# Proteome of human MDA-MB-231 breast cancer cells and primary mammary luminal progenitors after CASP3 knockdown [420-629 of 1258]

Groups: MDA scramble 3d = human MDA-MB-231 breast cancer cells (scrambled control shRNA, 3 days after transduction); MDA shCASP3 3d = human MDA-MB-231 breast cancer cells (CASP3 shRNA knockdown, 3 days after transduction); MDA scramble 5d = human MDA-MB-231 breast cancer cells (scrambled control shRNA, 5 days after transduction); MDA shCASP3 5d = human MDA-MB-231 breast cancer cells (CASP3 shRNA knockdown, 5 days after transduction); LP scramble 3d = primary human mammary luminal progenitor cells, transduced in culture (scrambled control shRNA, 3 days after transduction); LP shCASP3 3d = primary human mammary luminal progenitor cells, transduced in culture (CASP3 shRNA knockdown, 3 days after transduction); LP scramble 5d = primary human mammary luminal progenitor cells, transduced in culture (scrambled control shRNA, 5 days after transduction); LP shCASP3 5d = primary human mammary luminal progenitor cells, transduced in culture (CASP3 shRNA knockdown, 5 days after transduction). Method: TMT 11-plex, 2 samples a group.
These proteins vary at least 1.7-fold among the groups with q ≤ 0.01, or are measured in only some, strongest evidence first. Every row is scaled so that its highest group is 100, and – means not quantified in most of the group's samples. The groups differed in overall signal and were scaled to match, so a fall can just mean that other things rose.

Symbol	Description	MDA scramble 3d	MDA shCASP3 3d	MDA scramble 5d	MDA shCASP3 5d	LP scramble 3d	LP shCASP3 3d	LP scramble 5d	LP shCASP3 5d
ZYX	Zyxin	46	43	52	54	100	82	100	82
AHNAK2	Protein AHNAK2	43	49	43	59	98	100	98	91
M6PR	Cation-dependent mannose-6-phosphate receptor	49	45	57	54	93	88	100	81
SURF2	Surfeit locus protein 2	81	100	49	83	50	38	49	36
GIPC1	PDZ domain-containing protein GIPC1	47	53	42	47	98	69	100	70
ANP32B	Acidic leucine-rich nuclear phosphoprotein 32 family member B	96	93	100	46	79	42	64	34
KPNA2	Importin subunit alpha-1	100	95	68	66	64	51	63	48
TOP1	DNA topoisomerase 1	79	81	100	89	49	53	49	55
FBP2	Fructose-1,6-bisphosphatase isozyme 2	75	83	100	74	46	49	45	51
ARHGAP32	Rho GTPase-activating protein 32	46	42	41	57	61	83	65	100
AVEN	Cell death regulator Aven	30	29	33	37	97	72	100	69
PDXK	Pyridoxal kinase	54	51	66	51	100	89	100	91
FZD6	Frizzled-6	65	60	43	100	33	40	35	43
TIMM8A	Mitochondrial import inner membrane translocase subunit Tim8 A	93	100	88	83	43	50	44	50
IGF2BP3	Insulin-like growth factor 2 mRNA-binding protein 3	79	92	100	92	46	43	46	44
MAPRE1	Microtubule-associated protein RP/EB family member 1	88	100	92	80	70	51	65	56
CD99	CD99 antigen	96	92	100	89	40	57	38	62
TUBB2A	Tubulin beta-2A chain	51	60	52	44	100	61	98	67
SLC3A2	Amino acid transporter heavy chain SLC3A2	47	47	51	48	95	60	100	65
STK3	Serine/threonine-protein kinase 3	51	55	58	53	100	76	99	71
CGAS	Cyclic GMP-AMP synthase	91	100	78	92	45	43	45	46
SERPINE1	Plasminogen activator inhibitor 1	71	52	100	49	81	46	84	49
CCDC88A	Girdin	84	80	74	100	50	56	49	57
CD44	CD44 antigen	100	91	71	62	60	44	64	46
ADGRF5	Adhesion G protein-coupled receptor F5	83	77	100	59	44	48	46	48
MLPH	Melanophilin	51	51	50	64	100	96	100	98
YWHAH	14-3-3 protein eta	49	53	54	53	100	89	100	80
MARCKS	Myristoylated alanine-rich C-kinase substrate	49	51	53	63	100	77	94	88
BRD4	Bromodomain-containing protein 4	94	100	77	83	48	57	48	59
UBA1	Ubiquitin-like modifier-activating enzyme 1	55	58	66	50	100	83	100	83
IGFBP7	Insulin-like growth factor-binding protein 7	62	65	100	76	49	51	49	50
MGMT	Methylated-DNA--protein-cysteine methyltransferase	46	44	42	59	98	99	100	99
HMGA2	High mobility group protein HMGI-C	42	46	100	55	43	40	37	39
CD151	CD151 antigen	49	49	55	34	94	39	100	50
FEN1	Flap endonuclease 1	81	100	67	76	52	49	51	47
ARHGAP45	Rho GTPase-activating protein 45	65	70	77	100	36	53	39	49
TIGAR	Fructose-2,6-bisphosphatase TIGAR	53	51	48	60	93	88	100	97
STK24	Serine/threonine-protein kinase 24	57	55	60	49	100	80	98	82
CYCS	Cytochrome c	54	57	46	99	75	100	64	88
FAM107B	Protein FAM107B	95	87	73	100	49	51	50	55
GALNT3	Polypeptide N-acetylgalactosaminyltransferase 3	38	37	38	41	93	67	100	68
IFIT3	Interferon-induced protein with tetratricopeptide repeats 3	86	100	64	80	34	46	33	46
SQOR	Sulfide:quinone oxidoreductase, mitochondrial	60	62	60	50	77	96	79	100
AGA	N(4)-(beta-N-acetylglucosaminyl)-L-asparaginase	49	48	40	50	69	84	72	100
RSRC2	Arginine/serine-rich coiled-coil protein 2	75	84	68	100	39	49	44	51
MYL6	Myosin light polypeptide 6	54	59	56	51	100	86	100	86
MMTAG2	Multiple myeloma tumor-associated protein 2	65	72	59	100	41	44	43	45
PKP2	Plakophilin-2	51	58	56	61	100	91	96	92
TOP2A	DNA topoisomerase 2-alpha	100	87	57	63	44	44	44	46
HNMT	Histamine N-methyltransferase	86	86	100	76	50	51	46	54
PIN4	Peptidyl-prolyl cis-trans isomerase NIMA-interacting 4	90	97	80	100	55	44	57	50
EVI2B	Protein EVI2B	100	83	79	83	38	49	42	52
KYNU	Kynureninase	52	47	39	43	84	69	87	100
TPX2	Targeting protein for Xklp2	100	92	78	86	42	46	42	40
TSC22D1	TSC22 domain family protein 1	65	63	100	35	46	44	47	38
TWF1	Twinfilin-1	55	60	51	62	93	96	93	100
FAM136A	Protein FAM136A	94	100	96	84	51	54	53	58
PYCR1	Pyrroline-5-carboxylate reductase 1, mitochondrial	86	87	100	87	50	63	50	57
PPIB	Peptidyl-prolyl cis-trans isomerase B	54	56	67	48	100	78	96	76
OAT	Ornithine aminotransferase, mitochondrial	62	47	58	46	97	64	100	64
CD55	Complement decay-accelerating factor	100	91	95	61	46	45	46	45
H2AC20	Histone H2A type 2-C	82	100	70	78	49	46	40	50
ECH1	Delta(3,5)-Delta(2,4)-dienoyl-CoA isomerase, mitochondrial	92	95	100	68	57	61	52	61
NNMT	Nicotinamide N-methyltransferase	46	45	47	47	91	78	100	65
NOM1	Nucleolar MIF4G domain-containing protein 1	81	81	69	100	44	63	46	68
SNRPE	Small nuclear ribonucleoprotein E	90	100	75	68	44	44	47	45
DEF6	Differentially expressed in FDCP 6 homolog	80	85	72	100	47	57	47	58
NOP10	H/ACA ribonucleoprotein complex subunit 3	91	100	65	94	47	62	46	61
SERPINB1	Leukocyte elastase inhibitor	65	68	63	49	88	100	89	94
WDHD1	WD repeat and HMG-box DNA-binding protein 1	92	100	74	81	56	52	56	52
NT5E	5'-nucleotidase	95	88	100	62	56	50	57	53
YWHAQ	14-3-3 protein theta	45	49	47	39	100	62	87	61
KIF13B	Kinesin-like protein KIF13B	54	52	62	68	93	89	93	100
MT2A	Metallothionein-2	65	64	100	76	91	65	73	43
RAB1A	Ras-related protein Rab-1A	78	73	66	50	93	57	100	52
STAMBPL1	AMSH-like protease	94	100	88	86	41	50	41	51
IL18	Interleukin-18	55	62	49	61	100	85	98	87
PLEKHB2	Pleckstrin homology domain-containing family B member 2	59	59	100	70	33	42	32	41
TXN2	Thioredoxin, mitochondrial	42	37	65	39	91	74	100	72
CMPK1	UMP-CMP kinase	53	55	67	51	99	83	100	97
METAP1	Methionine aminopeptidase 1	54	58	58	66	98	100	97	92
CDCA8	Borealin	98	100	72	69	47	47	46	48
LYAR	Cell growth-regulating nucleolar protein	74	79	82	100	51	58	49	54
WAPL	Wings apart-like protein homolog	76	74	61	100	49	57	47	57
KIF2C	Kinesin-like protein KIF2C	100	92	73	67	48	43	47	43
ENAH	Protein enabled homolog	51	52	67	63	100	90	99	85
SORBS3	Vinexin	51	48	51	72	91	91	94	100
HSPA2	Heat shock-related 70 kDa protein 2	43	43	49	55	98	85	100	85
RACGAP1	Rac GTPase-activating protein 1	97	100	68	75	55	51	55	47
NANS	N-acetylneuraminate-9-phosphate synthase	85	97	100	65	70	52	61	58
H2BC5	Histone H2B type 1-D	89	100	84	91	53	57	48	64
JPT1	Jupiter microtubule associated homolog 1	51	60	53	88	97	94	94	100
TRIP4	Activating signal cointegrator 1	55	57	54	63	100	83	100	86
ZFP36L1	mRNA decay activator protein ZFP36L1	51	43	65	61	98	83	99	100
DHRS1	Dehydrogenase/reductase SDR family member 1	54	59	51	59	100	97	97	95
FASN	Fatty acid synthase	57	53	64	52	100	93	100	74
POR	NADPH--cytochrome P450 reductase	53	49	61	54	85	98	84	100
LDLRAP1	Low density lipoprotein receptor adapter protein 1	45	43	47	61	99	80	100	86
FLNB	Filamin-B	56	62	59	61	100	82	97	84
GNG5	Guanine nucleotide-binding protein G(I)/G(S)/G(O) subunit gamma-5	50	47	72	52	100	87	99	96
UGP2	UTP--glucose-1-phosphate uridylyltransferase	58	60	70	56	100	94	100	90
DAG1	Dystroglycan 1	100	71	43	53	32	44	34	39
KRI1	Protein KRI1 homolog	97	100	94	98	54	65	52	62
MICALL1	MICAL-like protein 1	58	53	55	67	100	90	100	92
DKK1	Dickkopf-related protein 1	73	54	100	62	43	35	34	31
SNRPA	U1 small nuclear ribonucleoprotein A	68	74	86	100	56	60	49	69
NPEPPS	Puromycin-sensitive aminopeptidase	60	58	77	51	100	71	98	75
GLG1	Golgi apparatus protein 1	58	55	55	58	97	83	100	90
RASA3	Ras GTPase-activating protein 3	85	87	100	82	49	48	51	47
NR3C1	Glucocorticoid receptor	76	83	79	100	42	42	42	48
RSU1	Ras suppressor protein 1	52	53	53	57	99	93	100	88
CST1	Cystatin-SN	60	61	100	58	40	42	41	44
UBAP1	Ubiquitin-associated protein 1	58	48	60	41	98	68	100	64
PTPRJ	Receptor-type tyrosine-protein phosphatase eta	89	100	94	83	37	54	39	51
MORF4L2	Mortality factor 4-like protein 2	78	92	79	100	48	54	47	51
LOXL2	Lysyl oxidase homolog 2	90	56	100	52	73	49	70	50
UBR7	Putative E3 ubiquitin-protein ligase UBR7	87	100	65	71	58	46	59	58
ACOX1	Peroxisomal acyl-coenzyme A oxidase 1	51	50	53	54	99	91	100	89
CWC25	Pre-mRNA-splicing factor CWC25 homolog	68	66	66	100	41	56	44	58
GSTM3	Glutathione S-transferase Mu 3	74	75	100	57	41	49	42	47
HLA-DRB1	HLA class II histocompatibility antigen, DRB1 beta chain	92	85	100	83	35	57	38	65
STMN1	Stathmin	74	80	78	100	59	48	51	57
SUB1	Activated RNA polymerase II transcriptional coactivator p15	87	90	100	99	58	62	50	58
MICAL2	[F-actin]-monooxygenase MICAL2	99	95	86	100	52	51	58	53
KRR1	KRR1 small subunit processome component homolog	90	96	86	100	50	54	50	50
NHSL3	NHS-like protein 3	47	45	47	67	81	83	78	100
PODXL	Podocalyxin	77	83	100	100	42	46	43	44
SSH3	Protein phosphatase Slingshot homolog 3	52	47	45	45	90	85	87	100
FABP5	Fatty acid-binding protein 5	55	59	64	60	100	85	96	73
BACH1	Transcription regulator protein BACH1	80	81	100	90	47	58	49	66
ATP6V1H	V-type proton ATPase subunit H	56	56	61	60	90	90	89	100
DNMBP	Dynamin-binding protein	89	86	100	98	54	59	55	61
GFPT2	Glutamine--fructose-6-phosphate aminotransferase [isomerizing] 2	100	85	73	71	36	62	41	58
ADAM9	Disintegrin and metalloproteinase domain-containing protein 9	56	38	57	49	94	59	100	63
COL13A1	Collagen alpha-1(XIII) chain	84	86	100	84	48	51	50	52
CLIP2	CAP-Gly domain-containing linker protein 2	74	76	74	100	52	65	53	70
QSOX2	Sulfhydryl oxidase 2	91	75	100	65	46	47	49	46
MGME1	Mitochondrial genome maintenance exonuclease 1	72	78	72	100	41	50	44	50
EIF2B5	Translation initiation factor eIF2B subunit epsilon	73	58	70	100	41	84	38	68
AXL	Tyrosine-protein kinase receptor UFO	98	87	100	79	50	57	53	59
DHFR	Dihydrofolate reductase	93	100	50	71	74	66	76	67
CPNE3	Copine-3	61	51	66	46	100	69	98	64
S100A4	Protein S100-A4	96	100	94	74	41	53	39	57
CDR2L	Cerebellar degeneration-related protein 2-like	51	49	56	62	66	77	69	100
GLUL	Glutamine synthetase	47	48	43	36	60	45	54	100
SBNO1	Protein strawberry notch homolog 1	87	85	70	100	47	59	47	65
WFS1	Wolframin	99	89	100	85	47	53	52	55
CDC42BPG	Serine/threonine-protein kinase MRCK gamma	47	44	48	67	79	83	79	100
GYS1	Glycogen [starch] synthase, muscle	55	51	53	48	98	75	100	74
HTATIP2	Protein HTATIP2	47	55	47	60	73	96	73	100
PPP1R2	Protein phosphatase inhibitor 2	44	44	50	59	100	98	98	92
EPB41L1	Band 4.1-like protein 1	50	51	53	52	85	90	85	100
CSRP1	Cysteine and glycine-rich protein 1	59	60	57	61	100	96	92	97
NDUFAF2	NADH dehydrogenase [ubiquinone] 1 alpha subcomplex assembly factor 2	77	83	100	80	45	57	47	52
CDC42EP1	Cdc42 effector protein 1	56	54	56	74	97	95	99	100
FAM50A	Protein FAM50A	79	88	69	100	53	55	51	58
MELTF	Melanotransferrin	58	53	57	61	93	99	95	100
PON2	Serum paraoxonase/arylesterase 2	28	26	24	22	82	79	81	100
HPCAL1	Hippocalcin-like protein 1	83	92	100	60	69	53	69	48
AHNAK	Neuroblast differentiation-associated protein AHNAK	57	65	65	69	100	87	100	82
FAIM	Fas apoptotic inhibitory molecule 1	50	51	48	67	96	93	100	79
TIA1	Cytotoxic granule associated RNA binding protein TIA1	62	66	47	67	100	91	98	97
HINT2	Adenosine 5'-monophosphoramidase HINT2	90	100	80	66	49	55	49	57
FOXO3	Forkhead box protein O3	47	42	55	68	100	98	97	95
PLIN2	Perilipin-2	96	100	78	87	51	89	51	62
DDX3X	ATP-dependent RNA helicase DDX3X	60	63	56	67	100	87	98	79
DBN1	Drebrin	57	57	58	61	100	89	99	90
ANP32E	Acidic leucine-rich nuclear phosphoprotein 32 family member E	84	100	74	78	57	53	56	50
PBXIP1	Pre-B-cell leukemia transcription factor-interacting protein 1	51	51	51	60	79	73	83	100
SCAPER	S phase cyclin A-associated protein in the endoplasmic reticulum	85	77	66	100	43	62	40	74
RBPJ	Recombining binding protein suppressor of hairless	92	82	100	93	48	49	44	55
REEP5	Receptor expression-enhancing protein 5	50	48	50	54	89	71	100	69
TBC1D13	TBC1 domain family member 13	100	86	92	76	51	56	53	56
COQ8A	Atypical kinase COQ8A, mitochondrial	100	98	99	93	53	61	52	62
TACC3	Transforming acidic coiled-coil-containing protein 3	100	93	65	67	54	46	52	48
MTPN	Myotrophin	49	48	61	59	96	70	100	73
KIAA1217	Sickle tail protein homolog	57	58	60	65	78	94	78	100
ST13	Hsc70-interacting protein	56	62	62	58	100	76	95	73
JMJD1C	Probable JmjC domain-containing histone demethylation protein 2C	71	68	62	100	41	65	42	70
IFI16	Gamma-interferon-inducible protein 16	79	80	100	82	48	53	57	54
MACROD1	ADP-ribose glycohydrolase MACROD1	97	100	89	81	49	61	46	57
ARSA	Arylsulfatase A	45	45	43	44	82	89	83	100
SHTN1	Shootin-1	57	58	64	69	98	100	99	100
BLMH	Bleomycin hydrolase	73	72	100	76	52	52	54	51
NME7	Nucleoside diphosphate kinase homolog 7	77	81	75	100	48	46	47	45
RRM2B	Ribonucleoside-diphosphate reductase subunit M2 B	38	34	62	49	92	60	100	98
PRPS1	Ribose-phosphate pyrophosphokinase 1	84	91	100	75	72	52	58	54
PROSER2	Proline and serine-rich protein 2	47	48	43	57	100	65	98	63
CLTB	Clathrin light chain B	46	49	48	58	91	85	85	100
FAM76B	Protein FAM76B	89	100	85	99	50	54	49	49
RPS24	Small ribosomal subunit protein eS24	44	44	55	51	100	94	97	88
PPIL1	Peptidyl-prolyl cis-trans isomerase-like 1	94	100	97	93	57	62	55	63
MAP1B	Microtubule-associated protein 1B	81	82	100	91	48	45	48	47
CPNE1	Copine-1	82	83	100	75	53	53	52	58
GMNN	Geminin	87	100	85	84	52	54	60	38
MAPK1	Mitogen-activated protein kinase 1	53	48	63	48	97	72	100	68
UBE2S	Ubiquitin-conjugating enzyme E2 S	100	81	70	77	43	48	43	43
CD59	CD59 glycoprotein	70	74	62	49	100	93	100	98
PYM1	Partner of Y14 and mago	56	58	52	75	86	88	82	100
NAGK	N-acetyl-D-glucosamine kinase	52	52	57	62	94	94	96	100
PRC1	Protein regulator of cytokinesis 1	100	91	69	66	52	47	54	50
ATP6V1D	V-type proton ATPase subunit D	55	61	58	60	97	99	98	100
GPR160	Probable G-protein coupled receptor 160	47	45	49	39	100	69	75	67
EWSR1	RNA-binding protein EWS	39	44	60	59	96	100	96	85
MGST1	Microsomal glutathione S-transferase 1	55	52	55	48	99	89	100	89
CLIC1	Chloride intracellular channel protein 1	86	97	100	67	59	46	56	49
SRRM2	Serine/arginine repetitive matrix protein 2	80	78	80	100	56	70	58	71
ZNF22	Zinc finger protein 22	74	64	100	87	46	59	44	57
NCSTN	Nicastrin	54	54	76	44	94	60	100	57
ARPP19	cAMP-regulated phosphoprotein 19	48	46	50	59	96	82	100	82